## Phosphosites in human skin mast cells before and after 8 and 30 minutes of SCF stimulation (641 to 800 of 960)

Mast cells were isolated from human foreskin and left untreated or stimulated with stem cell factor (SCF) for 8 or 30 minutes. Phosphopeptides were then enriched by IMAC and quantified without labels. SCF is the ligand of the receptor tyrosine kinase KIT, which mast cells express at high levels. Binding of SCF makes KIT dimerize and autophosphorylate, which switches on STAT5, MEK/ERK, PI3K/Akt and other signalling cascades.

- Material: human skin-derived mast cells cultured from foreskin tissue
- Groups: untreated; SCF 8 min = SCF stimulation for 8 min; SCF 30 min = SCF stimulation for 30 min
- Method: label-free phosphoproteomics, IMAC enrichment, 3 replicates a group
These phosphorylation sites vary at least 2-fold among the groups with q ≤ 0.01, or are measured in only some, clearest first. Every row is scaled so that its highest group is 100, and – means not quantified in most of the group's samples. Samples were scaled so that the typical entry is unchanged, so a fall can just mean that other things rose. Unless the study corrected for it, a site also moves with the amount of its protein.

| gene | site | accession | protein name | untreated | SCF 8 min | SCF 30 min |
| --- | --- | --- | --- | --- | --- | --- |
| TNKS1BP1 | S836 | Q9C0C2 | 182 kDa tankyrase-1-binding protein | 30 | 99 | 100 |
| CCDC6 | S367 | Q16204 | Coiled-coil domain-containing protein 6 | 33 | 72 | 100 |
| DSTN | S3 | P60981 | Destrin | 100 | 40 | 43 |
| SH2B3 | S245 | Q9UQQ2 | SH2B adapter protein 3 | 100 | 32 | 35 |
| PDS5B | S1383 | Q9NTI5 | Sister chromatid cohesion protein PDS5 homolog B | 100 | 49 | 40 |
| PLEC | S4396 | Q15149 | Plectin | 100 | 31 | 60 |
| ARID1A | S382 | O14497 | AT-rich interactive domain-containing protein 1A | 41 | 100 | 99 |
| RFC1 | S156 | P35251 | Replication factor C subunit 1 | 39 | 85 | 100 |
| GTF3C1 | S1068 | Q12789 | General transcription factor 3C polypeptide 1 | 100 | 48 | 31 |
| LRRFIP2 | S320 | Q9Y608 | Leucine-rich repeat flightless-interacting protein 2 | 100 | – | 28 |
| SRSF6 | S316 | Q13247 | Serine/arginine-rich splicing factor 6 | 100 | 50 | 35 |
| AHCTF1 | S528 | Q8WYP5 | Protein ELYS | 33 | 60 | 100 |
| TBC1D9B | T1239 | Q66K14 | TBC1 domain family member 9B | 34 | 88 | 100 |
| SHARPIN | S165 | Q9H0F6 | Sharpin | 36 | 77 | 100 |
| MPRIP | S292 | Q6WCQ1 | Myosin phosphatase Rho-interacting protein | 100 | 48 | 30 |
| GMIP | S19 | Q9P107 | GEM-interacting protein | 35 | 100 | 87 |
| TBC1D10B | S661 | Q4KMP7 | TBC1 domain family member 10B | 34 | 34 | 100 |
| MAP1A | S2022 | P78559 | Microtubule-associated protein 1A | 36 | 90 | 100 |
| KIF1B | S1057 | O60333 | Kinesin-like protein | 100 | 48 | 39 |
| GIGYF2 | S23 | Q6Y7W6 | PERQ amino acid-rich with GYF domain-containing protein 2 | 100 | 33 | 38 |
| RTN4 | S107 | Q9NQC3 | Reticulon-4 | 33 | 79 | 100 |
| ZNF687 | S374 | Q8N1G0 | Zinc finger protein 687 | 100 | 29 | 44 |
| RIF1 | S1616 | Q5UIP0 | Telomere-associated protein RIF1 | 30 | 63 | 100 |
| APOBR | S413 | A0A4V7I447 | Apolipoprotein B receptor | – | 45 | 100 |
| TMEM131 | S1863 | Q92545 | Transmembrane protein 131 | 30 | 87 | 100 |
| SIPA1L3 | S1364 | O60292 | Signal-induced proliferation-associated 1-like protein 3 | 100 | 40 | 48 |
| ADAM17 | S791 | P78536 | Disintegrin and metalloproteinase domain-containing protein 17 | 100 | 37 | 35 |
| CARMIL1 | S968 | Q5VZK9 | F-actin-uncapping protein LRRC16A | 37 | 75 | 100 |
| MCRS1 | S108 | Q96EZ8 | Microspherule protein 1 | 37 | 100 | 65 |
| SIGLEC9 | Y456 | Q9Y336 | Sialic acid-binding Ig-like lectin 9 | 34 | 100 | 61 |
| PRP4K | S437 | Q13523 | Serine/threonine-protein kinase PRP4 homolog | 100 | 39 | 41 |
| VIM | S55 | P08670 | Vimentin | 100 | 36 | 41 |
| IRF2BP2 | S240 | Q7Z5L9 | Interferon regulatory factor 2-binding protein 2 | 28 | 100 | 73 |
| CASP3 | S7 | P42574 | Caspase-3 | 100 | 48 | 37 |
| HECTD4 | S1075 | Q9Y4D8 | Probable E3 ubiquitin-protein ligase HECTD4 | 34 | 100 | 90 |
| VDAC1 | S104 | P21796 | Non-selective voltage-gated ion channel VDAC1 | 50 | 100 | 36 |
| INPP5F | S907 | Q9Y2H2 | Phosphatidylinositide phosphatase SAC2 | – | 100 | 35 |
| TRAFD1 | S470 | O14545 | TRAF-type zinc finger domain-containing protein 1 | 32 | 100 | 63 |
| EI24 | S326 | O14681 | Etoposide-induced protein 2.4 homolog | 30 | 62 | 100 |
| BET1 | S50 | O15155 | BET1 homolog | 36 | 100 | 81 |
| F11R | S284 | Q9Y624 | Junctional adhesion molecule A | 33 | 100 | 74 |
| TXLNA | S515 | P40222 | Alpha-taxilin | 34 | 100 | 100 |
| SRRM2 | S1975 | Q9UQ35 | Serine/arginine repetitive matrix protein 2 | 100 | 36 | 66 |
| KHSRP | S144 | Q92945 | Far upstream element-binding protein 2 | – | 33 | 100 |
| CCDC88A | S237 | Q3V6T2 | Girdin | 100 | 47 | 37 |
| SRCAP | S2757 | A0A0A0MS59 | Helicase SRCAP | 100 | 35 | 45 |
| FCER1G | S69 | P30273 | High affinity immunoglobulin epsilon receptor subunit gamma | 40 | 89 | 100 |
| ZFP36 | S66 | M0QY76 | Tristetraprolin | – | 29 | 100 |
| PDLIM2 | S137 | Q96JY6 | PDZ and LIM domain protein 2 | – | 32 | 100 |
| SORBS1 | T497 | Q9BX66 | Sorbin and SH3 domain-containing protein 1 | 100 | 46 | 40 |
| ZNF521 | S608 | Q96K83 | Zinc finger protein 521 | 30 | 71 | 100 |
| SH3KBP1 | S587 | Q96B97 | SH3 domain-containing kinase-binding protein 1 | 100 | 37 | 39 |
| TRPV2 | S751 | Q9Y5S1 | Transient receptor potential cation channel subfamily V member 2 | 63 | 100 | 30 |
| BAIAP2 | S366 | Q9UQB8 | BAR/IMD domain-containing adapter protein 2 | 100 | – | 33 |
| RPP38 | S12 | P78345 | Ribonuclease P protein subunit p38 | 100 | 49 | 38 |
| GPR65 | S324 | Q8IYL9 | G-protein coupled receptor 65 | 39 | 91 | 100 |
| BASP1 | T31 | P80723 | Brain acid soluble protein 1 | 100 | 46 | 32 |
| RANBP1 | S188 | P43487 | Ran-specific GTPase-activating protein | 100 | 35 | 51 |
| XRCC1 | S266 | P18887 | DNA repair protein XRCC1 | 38 | 67 | 100 |
| HECTD1 | S1571 | Q9ULT8 | E3 ubiquitin-protein ligase HECTD1 | 100 | 37 | – |
| SGCB | S13 | Q16585 | Beta-sarcoglycan | 34 | 88 | 100 |
| FERMT3 | S8 | Q86UX7 | Fermitin family homolog 3 | 100 | 58 | 35 |
| STIM1 | S618 | Q13586 | Stromal interaction molecule 1 | 100 | 48 | 39 |
| CHAMP1 | S319 | Q96JM3 | Chromosome alignment-maintaining phosphoprotein 1 | 33 | 100 | 89 |
| ZNF316 | S112 | A6NFI3 | Zinc finger protein 316 | 100 | 37 | 35 |
| HTATSF1 | S714 | O43719 | 17S U2 SnRNP complex component HTATSF1 | 100 | 52 | 41 |
| CAMK1 | S363 | Q14012 | Calcium/calmodulin-dependent protein kinase type 1 | – | 32 | 100 |
| NEK9 | S869 | Q8TD19 | Serine/threonine-protein kinase Nek9 | 38 | 51 | 100 |
| MARCKS | S147 | P29966 | Myristoylated alanine-rich C-kinase substrate | 100 | – | 33 |
| SCRIB | S1427 | A0A0G2JMS7 | Protein scribble homolog | 100 | – | 31 |
| DOCK11 | S31 | Q5JSL3 | Dedicator of cytokinesis protein 11 | 31 | 88 | 100 |
| AHNAK | S5830 | Q09666 | Neuroblast differentiation-associated protein AHNAK | 38 | 98 | 100 |
| TMCC2 | S224 | G5E963 | Transmembrane and coiled-coil domains protein 2 | 100 | 46 | 39 |
| THOC2 | S1393 | Q8NI27 | THO complex subunit 2 | 31 | 48 | 100 |
| ARHGAP30 | S384 | Q7Z6I6 | Rho GTPase-activating protein 30 | 100 | 42 | 31 |
| SLC9A1 | S785 | P19634 | Sodium/hydrogen exchanger 1 | 100 | 48 | 37 |
| WIPF1 | S214 | O43516 | WAS/WASL-interacting protein family member 1 | 100 | – | 37 |
| NUMA1 | S1757 | Q14980 | Nuclear mitotic apparatus protein 1 | 44 | 100 | 100 |
| SIGLEC7 | S406 | Q9Y286 | Sialic acid-binding Ig-like lectin 7 | 100 | 46 | 40 |
| ANAPC1 | T530 | Q9H1A4 | Anaphase-promoting complex subunit 1 | 36 | 91 | 100 |
| U2AF2 | S79 | P26368 | Splicing factor U2AF 65 kDa subunit | 100 | 45 | 40 |
| PDLIM2 | S134 | Q96JY6 | PDZ and LIM domain protein 2 | 100 | – | 31 |
| ZNF516 | S116 | Q92618 | Zinc finger protein 516 | 34 | 70 | 100 |
| RANGAP1 | S428 | P46060 | Ran GTPase-activating protein 1 | 33 | 100 | – |
| METTL3 | S50 | Q86U44 | N(6)-adenosine-methyltransferase catalytic subunit METTL3 | 100 | 69 | 34 |
| SLC4A1AP | S28 | Q9BWU0 | Kanadaptin | 35 | 62 | 100 |
| PI4KB | S258 | Q9UBF8 | Phosphatidylinositol 4-kinase beta | 33 | 94 | 100 |
| NUP210 | T1844 | Q8TEM1 | Nuclear pore membrane glycoprotein 210 | 40 | 57 | 100 |
| FUNDC2 | S151 | Q9BWH2 | FUN14 domain-containing protein 2 | 39 | 89 | 100 |
| TXLNA | S514 | P40222 | Alpha-taxilin | 35 | – | 100 |
| GIGYF1 | S638 | O75420 | GRB10-interacting GYF protein 1 | 35 | 100 | 94 |
| SYNJ1 | T1220 | O43426 | Synaptojanin-1 | 100 | 39 | 43 |
| SMCR8 | S417 | Q8TEV9 | Guanine nucleotide exchange protein SMCR8 | 34 | 69 | 100 |
| CLNK | S267 | A0A0A0MSJ4 | Cytokine-dependent hematopoietic cell linker | 32 | 92 | 100 |
| WNK1 | S167 | Q9H4A3 | Serine/threonine-protein kinase WNK1 | 37 | 100 | 71 |
| SLC35B2 | S427 | Q8TB61 | Adenosine 3'-phospho 5'-phosphosulfate transporter 1 | 100 | 39 | 58 |
| MAP1A | S2449 | P78559 | Microtubule-associated protein 1A | 38 | 86 | 100 |
| RAPGEF2 | S1022 | Q9Y4G8 | Rap guanine nucleotide exchange factor 2 | 100 | 46 | 37 |
| SCRIB | S754 | A0A0G2JMS7 | Protein scribble homolog | 37 | 87 | 100 |
| TRIM28 | T541 | Q13263 | Transcription intermediary factor 1-beta | 41 | 96 | 100 |
| AHNAK | S216 | Q09666 | Neuroblast differentiation-associated protein AHNAK | 100 | 36 | 38 |
| AHNAK | S177 | Q09666 | Neuroblast differentiation-associated protein AHNAK | 36 | 54 | 100 |
| SEC22B | S137 | O75396 | Vesicle-trafficking protein SEC22b | 41 | 91 | 100 |
| SYK | S297 | P43405 | Tyrosine-protein kinase SYK | 39 | 99 | 100 |
| CDCA5 | S209 | Q96FF9 | Sororin | 34 | 60 | 100 |
| BOD1L1 | S1077 | Q8NFC6 | Biorientation of chromosomes in cell division protein 1-like 1 | 38 | 81 | 100 |
| COBLL1 | S947 | Q53SF7 | Cordon-bleu protein-like 1 | 40 | 74 | 100 |
| RPS6KA4 | S745 | O75676 | Ribosomal protein S6 kinase | 100 | – | 33 |
| PIK3C2B | S155 | O00750 | Phosphatidylinositol 4-phosphate 3-kinase C2 domain-containing subunit beta | 43 | 66 | 100 |
| TTYH3 | S496 | Q9C0H2 | Protein tweety homolog 3 | 100 | 94 | 40 |
| MBD5 | S499 | Q9P267 | Methyl-CpG-binding domain protein 5 | – | 41 | 100 |
| PSD4 | S143 | Q8NDX1 | PH and SEC7 domain-containing protein 4 | 100 | 56 | 38 |
| TMCO4 | S171 and/or S177 | Q5TGY1 | Transmembrane and coiled-coil domain-containing protein 4 | 100 | 66 | 34 |
| RASAL3 | S51 | Q86YV0 | RAS protein activator like-3 | 37 | 88 | 100 |
| SLC2A3 | S485 | P11169 | Solute carrier family 2, facilitated glucose transporter member 3 | 35 | 74 | 100 |
| SF1 | S80 | Q15637 | Splicing factor 1 | 37 | 100 | 81 |
| RASAL3 | S72 | Q86YV0 | RAS protein activator like-3 | 37 | 95 | 100 |
| ARHGEF6 | S684 | Q15052 | Rho guanine nucleotide exchange factor 6 | 43 | 94 | 100 |
| MAP2K2 | T394 | P36507 | Dual specificity mitogen-activated protein kinase kinase 2 | 40 | 92 | 100 |
| THUMPD1 | S119 | Q9NXG2 | THUMP domain-containing protein 1 | – | 34 | 100 |
| SRRM1 | S414 | Q8IYB3 | Serine/arginine repetitive matrix protein 1 | 100 | 42 | 39 |
| PTK2 | S910 | Q05397 | Focal adhesion kinase 1 | – | 40 | 100 |
| GAB2 | T391 | Q9UQC2 | GRB2-associated-binding protein 2 | 40 | 97 | 100 |
| RICTOR | S1284 | Q6R327 | Rapamycin-insensitive companion of mTOR | 36 | 100 | 55 |
| P2RX1 | S388 | P51575 | P2X purinoceptor 1 | 38 | 82 | 100 |
| EPS15 | S814 | P42566 | Epidermal growth factor receptor substrate 15 | 35 | 81 | 100 |
| EFHD2 | S74 | Q96C19 | EF-hand domain-containing protein D2 | 44 | 100 | 88 |
| CHD8 | S2519 | Q9HCK8 | Chromodomain-helicase-DNA-binding protein 8 | 98 | 100 | 43 |
| PLEKHG3 | S827 | A1L390 | Pleckstrin homology domain-containing family G member 3 | 39 | 72 | 100 |
| NOP2 | S732 | P46087 | 28S rRNA (cytosine(4447)-C(5))-methyltransferase | 41 | 66 | 100 |
| NFATC2 | S53 | Q13469 | Nuclear factor of activated T-cells, cytoplasmic 2 | – | 39 | 100 |
| LSM14A | S216 | Q8ND56 | Protein LSM14 homolog A | 100 | 81 | 43 |
| ZFC3H1 | S352 | O60293 | Zinc finger C3H1 domain-containing protein | 41 | 84 | 100 |
| RANBP2 | S1509 | P49792 | E3 SUMO-protein ligase RanBP2 | 39 | 52 | 100 |
| SRRM1 | S653 | Q8IYB3 | Serine/arginine repetitive matrix protein 1 | 100 | 55 | 36 |
| SEC16A | S2083 | O15027 | Protein transport protein Sec16A | 43 | 100 | 93 |
| AGO4/AGO1 | T536 | Q9HCK5 | Protein argonaute-4 | 37 | 87 | 100 |
| PRR14 | S333 | Q9BWN1 | Proline-rich protein 14 | 40 | 100 | 100 |
| PALM2AKAP2 | S862 | Q9Y2D5 | PALM2-AKAP2 fusion protein | 39 | 62 | 100 |
| NUP98 | S1028 | P52948 | Nuclear pore complex protein Nup98-Nup96 | 43 | 100 | 69 |
| CDC42BPA | S1721 | Q5VT25 | Non-specific serine/threonine protein kinase | 100 | 84 | 42 |
| WDR44 | S262 | Q5JSH3 | WD repeat-containing protein 44 | 40 | 100 | 71 |
| ANKRD11 | S1385 | Q6UB99 | Ankyrin repeat domain-containing protein 11 | – | 39 | 100 |
| ZFYVE26 | S297 | Q68DK2 | Zinc finger FYVE domain-containing protein 26 | 100 | – | 36 |
| IRF2BP2 | S455 | Q7Z5L9 | Interferon regulatory factor 2-binding protein 2 | 34 | 100 | 75 |
| ZC3H14 | S343 | Q6PJT7 | Zinc finger CCCH domain-containing protein 14 | 35 | 100 | 76 |
| RAB44 | T434 | Q7Z6P3 | Ras-related protein Rab-44 | 39 | 100 | 77 |
| LARP1 | T526 | Q6PKG0 | La-related protein 1 | 100 | 39 | 44 |
| PRKAR2A | T54 | P13861 | cAMP-dependent protein kinase type II-alpha regulatory subunit | – | 39 | 100 |
| GPATCH8 | S1107 | Q9UKJ3 | G patch domain-containing protein 8 | 36 | 100 | 86 |
| EPB41L4A | Y113 | Q9HCS5 | Band 4.1-like protein 4A | 100 | 72 | 34 |
| BIN2 | S245 | A0A0A0MT10 | Bridging integrator 2 | 38 | 67 | 100 |
| TMX1 | S270 | Q9H3N1 | Thioredoxin-related transmembrane protein 1 | 37 | 78 | 100 |
| POM121C/POM121 | S358 | A8CG34 | Nuclear envelope pore membrane protein POM 121C | 100 | 41 | – |
| CHAMP1 | S416 | Q96JM3 | Chromosome alignment-maintaining phosphoprotein 1 | 42 | 63 | 100 |
| EPB41L1 | T686 | Q9H4G0 | Band 4.1-like protein 1 | 100 | 55 | 41 |
| INTS1 | T1780 | Q8N201 | Integrator complex subunit 1 | – | 43 | 100 |
| RCSD1 | S68 | Q6JBY9 | CapZ-interacting protein | 37 | 63 | 100 |
| CCDC6 | S240 | Q16204 | Coiled-coil domain-containing protein 6 | 42 | 75 | 100 |
| SNAP29 | S77 | O95721 | Synaptosomal-associated protein 29 | 100 | – | 36 |